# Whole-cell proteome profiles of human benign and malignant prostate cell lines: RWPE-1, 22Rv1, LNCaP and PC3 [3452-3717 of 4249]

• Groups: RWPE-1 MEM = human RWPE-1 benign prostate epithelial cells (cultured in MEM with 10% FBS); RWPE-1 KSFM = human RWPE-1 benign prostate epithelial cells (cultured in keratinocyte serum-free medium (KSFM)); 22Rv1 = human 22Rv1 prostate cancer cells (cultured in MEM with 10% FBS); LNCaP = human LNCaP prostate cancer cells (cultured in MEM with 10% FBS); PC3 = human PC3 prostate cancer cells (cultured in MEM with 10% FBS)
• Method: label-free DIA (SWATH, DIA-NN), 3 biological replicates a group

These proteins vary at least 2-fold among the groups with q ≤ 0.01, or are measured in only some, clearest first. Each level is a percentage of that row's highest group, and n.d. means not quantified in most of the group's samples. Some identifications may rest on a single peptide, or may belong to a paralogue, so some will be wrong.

| symbol | accession | RWPE-1 MEM | RWPE-1 KSFM | 22Rv1 | LNCaP | PC3 |
| --- | --- | --- | --- | --- | --- | --- |
| COX7A2 | P14406 | 97 | 100 | 35 | 64 | 38 |
| HIP1 | O00291 | 48 | 64 | 100 | 44 | 50 |
| C1orf174 | Q8IYL3 | 100 | 78 | 55 | 30 | 75 |
| GFPT2 | O94808 | n.d. | n.d. | 32 | n.d. | 100 |
| CAD | P27708 | 67 | 100 | 62 | 46 | 87 |
| KDELR2 | P33947 | 46 | 39 | 100 | 66 | 95 |
| NECTIN2 | Q92692 | 83 | 47 | 53 | 58 | 100 |
| SEC61B | P60468 | 57 | 61 | 100 | 49 | 72 |
| TMT1A | Q9H8H3 | 73 | 100 | 100 | 49 | n.d. |
| STXBP5 | Q5T5C0 | 80 | 62 | 49 | 58 | 100 |
| RAB1A | P62820 | 64 | 65 | 68 | 43 | 100 |
| MTR | Q99707 | 62 | 100 | 75 | 53 | 49 |
| MAN2B2 | Q9Y2E5 | 31 | n.d. | 51 | 100 | 47 |
| BAD | Q92934 | 52 | 54 | 50 | 44 | 100 |
| NUDT12 | Q9BQG2 | 100 | 88 | n.d. | 61 | 50 |
| MAN2A1 | Q16706 | 100 | 64 | 48 | 59 | 48 |
| TFG | Q92734 | 78 | 76 | 55 | 49 | 100 |
| USP33 | Q8TEY7 | 48 | 39 | 85 | 50 | 100 |
| CCDC59 | Q9P031 | 100 | 87 | 73 | 45 | 58 |
| SFSWAP | Q12872 | 79 | 79 | 100 | 48 | 81 |
| VAMP3 | Q15836 | 70 | 63 | 47 | 61 | 100 |
| SYNGR1 | O43759 | n.d. | n.d. | 44 | 52 | 100 |
| CCDC43 | Q96MW1 | 72 | 81 | 46 | 39 | 100 |
| ARHGEF6 | Q15052 | n.d. | n.d. | 39 | n.d. | 100 |
| AHR | P35869 | 46 | 44 | n.d. | n.d. | 100 |
| NISCH | Q9Y2I1 | 47 | 58 | 73 | 95 | 100 |
| BLTP3A | Q6BDS2 | 24 | 28 | 53 | 42 | 100 |
| POLR3K | Q9Y2Y1 | 53 | 51 | 82 | 100 | 43 |
| WBP11 | Q9Y2W2 | 100 | 100 | 78 | 76 | 50 |
| ARGLU1 | Q9NWB6 | 100 | 89 | 84 | 82 | 49 |
| COL6A2 | P12110 | n.d. | 23 | n.d. | n.d. | 100 |
| GPR89A/GPR89B | B7ZAQ6 | 47 | 46 | 87 | 66 | 100 |
| RABL2A/RABL2B | Q9UBK7 | 36 | n.d. | 95 | 100 | n.d. |
| ZFYVE16 | Q7Z3T8 | 100 | 56 | 50 | 71 | 49 |
| NFIB | O00712 | 75 | 100 | 60 | 44 | 56 |
| ATP7A | Q04656 | n.d. | n.d. | 42 | 100 | 40 |
| APAF1 | O14727 | 57 | 40 | 66 | 34 | 100 |
| CHPF | Q8IZ52 | 51 | 46 | 58 | 76 | 100 |
| SLC35A3 | Q9Y2D2 | 43 | 49 | 36 | 83 | 100 |
| PATJ | Q8NI35 | 100 | 57 | 41 | 85 | 97 |
| RSRC1 | Q96IZ7 | 94 | 100 | 52 | n.d. | 43 |
| EMC2 | Q15006 | 95 | 95 | 50 | 95 | 100 |
| PALS1 | Q8N3R9 | 69 | 49 | 47 | 74 | 100 |
| HDAC6 | Q9UBN7 | 68 | 96 | 46 | 64 | 100 |
| VPS28 | Q9UK41 | 92 | 65 | 44 | 58 | 100 |
| RMDN2 | Q96LZ7 | 86 | 100 | n.d. | 32 | 60 |
| UBQLN4 | Q9NRR5 | 53 | 64 | 100 | 88 | 43 |
| ORMDL3 | Q8N138 | 47 | 54 | 57 | 100 | 92 |
| CHMP3 | Q9Y3E7 | 100 | 58 | 46 | 48 | 96 |
| ZMYND11 | Q15326 | 87 | 100 | 35 | n.d. | 33 |
| STAU2 | Q9NUL3 | 45 | 49 | 100 | 72 | 97 |
| ZBTB7B | O15156 | 82 | 100 | 56 | 37 | n.d. |
| KRAS | P01116 | 100 | 74 | 59 | 45 | 48 |
| CDA | P32320 | 37 | n.d. | n.d. | n.d. | 100 |
| TUSC1 | Q2TAM9 | 95 | 100 | 73 | n.d. | 40 |
| MOCS1 | Q9NZB8 | 50 | 59 | 62 | 100 | 38 |
| C6orf89 | Q6UWU4 | 100 | 86 | 22 | n.d. | 53 |
| TAGLN | Q01995 | 100 | 45 | n.d. | n.d. | n.d. |
| MICAL1 | Q8TDZ2 | 43 | 41 | 46 | 25 | 100 |
| UNK | Q9C0B0 | 64 | 78 | 43 | 64 | 100 |
| RASEF | Q8IZ41 | 34 | n.d. | n.d. | 100 | n.d. |
| CENPF | P49454 | 68 | 81 | 92 | 43 | 100 |
| DBI | P07108 | 93 | 75 | 32 | 100 | 50 |
| AFG2B | Q9BVQ7 | 88 | 100 | 76 | 50 | 78 |
| NPNT | Q6UXI9 | 36 | 56 | 100 | n.d. | n.d. |
| SPECC1L | Q69YQ0 | 64 | 43 | 76 | 78 | 100 |
| CUEDC1 | Q9NWM3 | 31 | 72 | n.d. | n.d. | 100 |
| PIK3CB | P42338 | 46 | 61 | 100 | 92 | 70 |
| MICALL1 | Q8N3F8 | 100 | 72 | 45 | 46 | 41 |
| COX7C | P15954 | 80 | 65 | 60 | 100 | 45 |
| MTHFSD | Q2M296 | 98 | 99 | 92 | 100 | 44 |
| HLA-E | P13747 | 59 | 32 | n.d. | n.d. | 100 |
| CDC42EP4 | Q9H3Q1 | 60 | 68 | n.d. | 44 | 100 |
| HMGN5 | P82970 | 81 | 100 | 56 | 74 | 46 |
| ARHGAP10 | A1A4S6 | 86 | 100 | n.d. | 41 | n.d. |
| KIRREL1 | Q96J84 | 28 | n.d. | n.d. | n.d. | 100 |
| AAGAB | Q6PD74 | 77 | 37 | 75 | 100 | 76 |
| KIF13A | Q9H1H9 | 94 | 100 | 40 | 29 | 61 |
| ZNRD2 | O60232 | 72 | 75 | 38 | 61 | 100 |
| PTPN12 | Q05209 | 63 | 64 | 44 | 50 | 100 |
| TVP23B | Q9NYZ1 | 61 | 44 | 63 | 100 | 77 |
| SRGAP1 | Q7Z6B7 | 67 | 62 | 60 | 43 | 100 |
| ZMAT2 | Q96NC0 | 100 | 80 | 75 | 66 | 46 |
| TEX30 | Q5JUR7 | 72 | 84 | 100 | 41 | 58 |
| MRPL33 | O75394 | 49 | 63 | 72 | 100 | 45 |
| UBE2G1 | P62253 | 46 | 48 | 69 | 100 | 58 |
| ALAD | P13716 | 50 | 49 | 70 | 47 | 100 |
| DAPK2 | Q9UIK4 | 100 | 24 | n.d. | n.d. | n.d. |
| IFT22 | Q9H7X7 | 45 | 49 | 45 | 59 | 100 |
| DAG1 | Q14118 | 49 | 40 | 76 | 67 | 100 |
| KIFAP3 | Q92845 | 96 | 100 | 81 | 48 | 100 |
| PARVB | Q9HBI1 | n.d. | 33 | 55 | 46 | 100 |
| DLG5 | Q8TDM6 | 56 | 73 | 31 | 36 | 100 |
| STXBP4 | Q6ZWJ1 | n.d. | n.d. | 29 | 63 | 100 |
| WDR45B | Q5MNZ6 | 64 | 44 | 81 | 100 | 92 |
| MAU2 | Q9Y6X3 | 100 | 94 | 62 | 47 | 66 |
| RAB23 | Q9ULC3 | 69 | 80 | 48 | 66 | 100 |
| PRKAA2 | P54646 | 36 | 47 | 50 | n.d. | 100 |
| HOXB13 | Q92826 | n.d. | n.d. | 34 | 49 | 100 |
| ARIH2 | O95376 | 45 | 46 | 100 | 65 | 78 |
| HOMER1 | Q86YM7 | 70 | 100 | 52 | 93 | 43 |
| RAB30 | Q15771 | 27 | 33 | 50 | n.d. | 100 |
| RPS6KB1 | P23443 | 49 | 57 | 64 | 56 | 100 |
| DENND4B | O75064 | 27 | 39 | 100 | 41 | 70 |
| PSG4 | Q00888 | 73 | 100 | n.d. | 31 | 74 |
| PLAU | P00749 | 41 | n.d. | n.d. | n.d. | 100 |
| STAT5A | P42229 | 100 | 32 | 36 | 45 | n.d. |
| RAB2B | Q8WUD1 | 51 | 63 | 41 | 100 | 64 |
| THADA | Q6YHU6 | 78 | 100 | 46 | 60 | 88 |
| APOD | P05090 | n.d. | n.d. | 39 | 100 | n.d. |
| CKAP2 | Q8WWK9 | 39 | 100 | 65 | n.d. | 72 |
| ERI1 | Q8IV48 | 56 | 67 | 100 | 96 | 37 |
| EMC10 | Q5UCC4 | 98 | 77 | 38 | 78 | 100 |
| TRIM38 | O00635 | 79 | 39 | n.d. | n.d. | 100 |
| TMEM185B | Q9H7F4 | 100 | 82 | n.d. | 39 | 82 |
| CLN3 | Q13286 | 100 | 75 | 66 | 40 | 82 |
| HELZ2 | Q9BYK8 | 39 | 28 | 52 | 30 | 100 |
| SELENOF | O60613 | 100 | 96 | n.d. | 56 | 42 |
| HMMR | O75330 | 42 | 66 | 78 | 43 | 100 |
| SERPINB2 | P05120 | 100 | 36 | n.d. | n.d. | 33 |
| GNPNAT1 | Q96EK6 | 61 | 65 | 46 | 67 | 100 |
| RAB28 | P51157 | n.d. | n.d. | 100 | 55 | 45 |
| ZNF654 | Q8IZM8 | 30 | n.d. | 100 | 54 | 69 |
| MCUR1 | Q96AQ8 | 100 | 100 | 56 | 84 | 49 |
| SIPA1L3 | O60292 | 42 | 45 | n.d. | 37 | 100 |
| DCTN3 | O75935 | 100 | 83 | 48 | 45 | 55 |
| TP53BP2 | Q13625 | 67 | 60 | 51 | 48 | 100 |
| TP63 | Q9H3D4 | 58 | 100 | n.d. | n.d. | n.d. |
| KCTD12 | Q96CX2 | 78 | 100 | n.d. | n.d. | 44 |
| EMB | Q6PCB8 | 100 | 61 | n.d. | 33 | n.d. |
| POF1B | Q8WVV4 | 100 | 45 | n.d. | n.d. | n.d. |
| JMJD7 | P0C870 | 64 | 100 | n.d. | 38 | 41 |
| PPHLN1 | Q8NEY8 | 79 | 100 | 81 | 49 | 76 |
| STARD7 | Q9NQZ5 | 55 | 53 | 67 | 46 | 100 |
| TRUB2 | O95900 | 53 | 61 | 100 | 80 | 49 |
| EPB41L4B | Q9H329 | 40 | 33 | 43 | 100 | n.d. |
| NOTCH3 | Q9UM47 | 47 | 100 | 44 | n.d. | n.d. |
| SLC35F6 | Q8N357 | 77 | 75 | 42 | 57 | 100 |
| PEPD | P12955 | 71 | 77 | 51 | 47 | 100 |
| RPP40 | O75818 | 70 | 63 | 51 | 100 | 47 |
| GOLM1 | Q8NBJ4 | 58 | 38 | 53 | 100 | 61 |
| RASSF3 | Q86WH2 | n.d. | n.d. | 43 | 100 | n.d. |
| TSPYL4 | Q9UJ04 | 38 | n.d. | 100 | n.d. | n.d. |
| SPECC1 | Q5M775 | 100 | 86 | 43 | 62 | 58 |
| MIER1 | Q8N108 | 100 | 82 | 43 | 49 | 54 |
| KIF15 | Q9NS87 | 34 | 49 | 100 | 60 | 73 |
| ATG2A | Q2TAZ0 | 59 | 79 | 30 | 72 | 100 |
| SNX29 | Q8TEQ0 | 53 | 24 | 51 | 89 | 100 |
| CEP43 | O95684 | 100 | 98 | n.d. | n.d. | 42 |
| CORO2A | Q92828 | 85 | 100 | n.d. | 83 | 50 |
| PRPF40B | Q6NWY9 | n.d. | 37 | 54 | 100 | 31 |
| PASK | Q96RG2 | 40 | 40 | 100 | 40 | n.d. |
| MTMR14 | Q8NCE2 | 36 | 40 | 77 | 63 | 100 |
| LIPT2 | A6NK58 | n.d. | 36 | 77 | 100 | 58 |
| EPHB4 | P54760 | 48 | 39 | 67 | 40 | 100 |
| GSTCD | Q8NEC7 | 50 | 100 | 71 | 39 | 60 |
| SNX7 | Q9UNH6 | 56 | 53 | 85 | 47 | 100 |
| JMJD1C | Q15652 | 77 | 61 | n.d. | 39 | 100 |
| OGFOD3 | Q6PK18 | 55 | 40 | 41 | 100 | 100 |
| NHLRC3 | Q5JS37 | n.d. | 30 | 53 | 100 | 38 |
| GTF2H1 | P32780 | 83 | 100 | 46 | 58 | 60 |
| CMTM6 | Q9NX76 | 58 | 38 | 90 | 60 | 100 |
| CRADD | P78560 | 48 | 56 | 100 | 85 | 46 |
| ZDHHC5 | Q9C0B5 | 100 | 85 | 40 | 62 | 68 |
| ELP5 | Q8TE02 | 40 | 51 | 85 | 56 | 100 |
| GATC | O43716 | 100 | 94 | 72 | 60 | 43 |
| FHIT | P49789 | n.d. | n.d. | 100 | n.d. | 23 |
| AP4B1 | Q9Y6B7 | 100 | 89 | 89 | 46 | 55 |
| ARPIN | Q7Z6K5 | 61 | 56 | 100 | 59 | 48 |
| TIMM8A | O60220 | 49 | 59 | 31 | 100 | 38 |
| GBP4 | Q96PP9 | 40 | n.d. | n.d. | n.d. | 100 |
| CCNC | P24863 | 68 | 58 | 100 | 48 | 68 |
| MCOLN1 | Q9GZU1 | 49 | 32 | 47 | n.d. | 100 |
| HERC2 | O95714 | 50 | 49 | 61 | 49 | 100 |
| TRPS1 | Q9UHF7 | 72 | 72 | 100 | 36 | 79 |
| SMARCA2 | P51531 | 71 | 71 | 100 | 48 | 38 |
| NF1 | P21359 | 48 | 53 | 100 | 63 | 79 |
| UACA | Q9BZF9 | 72 | 76 | 61 | 49 | 100 |
| CLCN7 | P51798 | 75 | 59 | 65 | 49 | 100 |
| IL1RAP | Q9NPH3 | 100 | 78 | n.d. | 62 | 26 |
| RING1 | Q06587 | 50 | 57 | 100 | 66 | 77 |
| CDC42BPA | Q5VT25 | 47 | 58 | 63 | 64 | 100 |
| DHRS2 | Q13268 | 39 | n.d. | 36 | 100 | n.d. |
| MRPS11 | P82912 | 50 | 79 | 78 | 100 | 73 |
| FOXA1 | P55317 | n.d. | n.d. | 80 | 100 | 34 |
| RALGAPA2 | Q2PPJ7 | 47 | 37 | 60 | 97 | 100 |
| KLHL22 | Q53GT1 | 50 | 35 | 67 | 71 | 100 |
| BECN1 | Q14457 | 66 | 70 | 47 | 52 | 100 |
| HAUS6 | Q7Z4H7 | 44 | 53 | 65 | 74 | 100 |
| METTL2B | Q6P1Q9 | 54 | 40 | 67 | 75 | 100 |
| CHCHD4 | Q8N4Q1 | 39 | 57 | 100 | 81 | 39 |
| RBBP6 | Q7Z6E9 | 98 | 100 | 74 | 72 | 50 |
| GMEB2 | Q9UKD1 | 100 | 89 | 83 | 69 | 48 |
| ACKR3 | P25106 | 100 | 64 | n.d. | 28 | n.d. |
| BET1 | O15155 | 48 | 44 | 59 | 87 | 100 |
| RREB1 | Q92766 | 100 | 78 | 62 | 75 | 32 |
| SMYD5 | Q6GMV2 | 56 | 67 | 78 | 49 | 100 |
| OGFOD1 | Q8N543 | 69 | 88 | 70 | 100 | 48 |
| C3orf38 | Q5JPI3 | 61 | 35 | 83 | 61 | 100 |
| TRAPPC10 | P48553 | 50 | 49 | 66 | 46 | 100 |
| PET100 | P0DJ07 | 42 | 34 | 100 | 54 | 39 |
| GPR39 | O43194 | n.d. | n.d. | 36 | n.d. | 100 |
| TPST2 | O60704 | 100 | 87 | n.d. | 43 | n.d. |
| DPH6 | Q7L8W6 | 50 | 56 | 70 | 100 | 37 |
| SNX18 | Q96RF0 | 100 | 92 | 28 | 86 | 50 |
| KDELR1 | P24390 | 47 | 37 | 100 | 62 | 74 |
| TRAPPC12 | Q8WVT3 | 52 | 45 | 100 | 62 | 66 |
| MSRB2 | Q9Y3D2 | 61 | 83 | 99 | 100 | 48 |
| PAWR | Q96IZ0 | 100 | 53 | 90 | 86 | 49 |
| SLC52A2 | Q9HAB3 | 88 | 63 | 61 | 43 | 100 |
| SHKBP1 | Q8TBC3 | 86 | 50 | 35 | 41 | 100 |
| SFT2D3 | Q587I9 | 100 | 92 | 54 | 76 | 43 |
| TDRP | Q86YL5 | 49 | 47 | 32 | 100 | n.d. |
| GALNS | P34059 | 53 | 42 | 76 | 100 | 63 |
| SNX11 | Q9Y5W9 | 100 | 64 | 45 | 60 | 94 |
| HERC3 | Q15034 | 28 | 36 | 46 | 100 | n.d. |
| PPP1R12C | Q9BZL4 | 48 | 44 | 71 | 38 | 100 |
| KDM5C | P41229 | 57 | 49 | 75 | 81 | 100 |
| ACTR3B | Q9P1U1 | n.d. | n.d. | 100 | 32 | 37 |
| CHAF1B | Q13112 | 85 | 100 | 77 | 37 | 83 |
| TNFAIP8 | O95379 | 100 | 70 | n.d. | 36 | 32 |
| BLTP2 | Q14667 | 78 | 72 | 73 | 50 | 100 |
| NDST1 | P52848 | 64 | 41 | 49 | 100 | n.d. |
| TMEM106B | Q9NUM4 | 74 | 47 | 100 | 54 | 94 |
| DOCK6 | Q96HP0 | 45 | 35 | 51 | 35 | 100 |
| ZNF768 | Q9H5H4 | 59 | 84 | 100 | 70 | 38 |
| TJAP1 | Q5JTD0 | 82 | 71 | 45 | 31 | 100 |
| NLRP2 | Q9NX02 | 100 | 59 | n.d. | 54 | n.d. |
| SLC38A5 | Q8WUX1 | 49 | 100 | n.d. | n.d. | n.d. |
| ANTXR2 | P58335 | 37 | 41 | 23 | n.d. | 100 |
| TOPBP1 | Q92547 | 64 | 47 | 100 | 50 | 40 |
| ARHGAP27 | Q6ZUM4 | 55 | 41 | n.d. | n.d. | 100 |
| CYP2U1 | Q7Z449 | 64 | 37 | 88 | 79 | 100 |
| DUSP12 | Q9UNI6 | 84 | 100 | 47 | 77 | 85 |
| TGFBR1 | P36897 | 97 | 100 | 34 | n.d. | 44 |
| FIGNL1 | Q6PIW4 | 36 | 34 | 100 | 35 | 52 |
| CASP2 | P42575 | 32 | 74 | 61 | 62 | 100 |
| TRMT10A | Q8TBZ6 | 41 | n.d. | 93 | 100 | n.d. |
| RBMX | P38159 | 85 | 100 | 61 | 51 | 47 |
| MTMR2 | Q13614 | 71 | 57 | 48 | 86 | 100 |
| AP4E1 | Q9UPM8 | 100 | 86 | 74 | 38 | 61 |
| ZBTB43 | O43298 | 100 | 72 | n.d. | 45 | 34 |
| LSM14A | Q8ND56 | 87 | 71 | 89 | 100 | 46 |
| ARPC5L | Q9BPX5 | 100 | 79 | 49 | 63 | 86 |
| FHIP1A | Q05DH4 | 100 | 94 | 50 | 55 | 60 |
| NUF2 | Q9BZD4 | 39 | 64 | 100 | 69 | 83 |
| STARD10 | Q9Y365 | 100 | 100 | 48 | 75 | 98 |
| SNX15 | Q9NRS6 | 49 | 50 | 40 | 45 | 100 |
| TRIM5 | Q9C035 | 82 | 56 | 50 | 49 | 100 |
| OSBPL6 | Q9BZF3 | 42 | 41 | 31 | n.d. | 100 |
| ERI3 | O43414 | 46 | 63 | 58 | 100 | 66 |
| ALPP | P05187 | 55 | 100 | n.d. | n.d. | n.d. |
| TRAPPC14 | Q8WVR3 | 88 | 35 | 87 | n.d. | 100 |
| CASTOR2 | A6NHX0 | 50 | 55 | 100 | 45 | 62 |
| PTPN14 | Q15678 | 41 | n.d. | n.d. | n.d. | 100 |
| PPP1R3G | B7ZBB8 | 37 | 40 | n.d. | n.d. | 100 |
| NR2C2AP | Q86WQ0 | 66 | 53 | 72 | 100 | 48 |
| ATP6V1F | Q16864 | 54 | 36 | 66 | 100 | 68 |
| CRLF3 | Q8IUI8 | 86 | 69 | 100 | 84 | 39 |
| ARID1B | Q8NFD5 | 100 | 100 | 73 | 46 | 56 |
| RHOBTB3 | O94955 | 100 | 46 | n.d. | n.d. | n.d. |
| POLG2 | Q9UHN1 | 76 | 100 | 44 | 52 | 94 |
| SGPP1 | Q9BX95 | 68 | 61 | 46 | 43 | 100 |
| UBE2F | Q969M7 | 40 | 50 | 100 | 75 | 64 |
| FCSK | Q8N0W3 | 53 | 55 | 100 | 66 | 48 |
| UBAP1 | Q9NZ09 | 100 | 90 | 39 | 70 | 92 |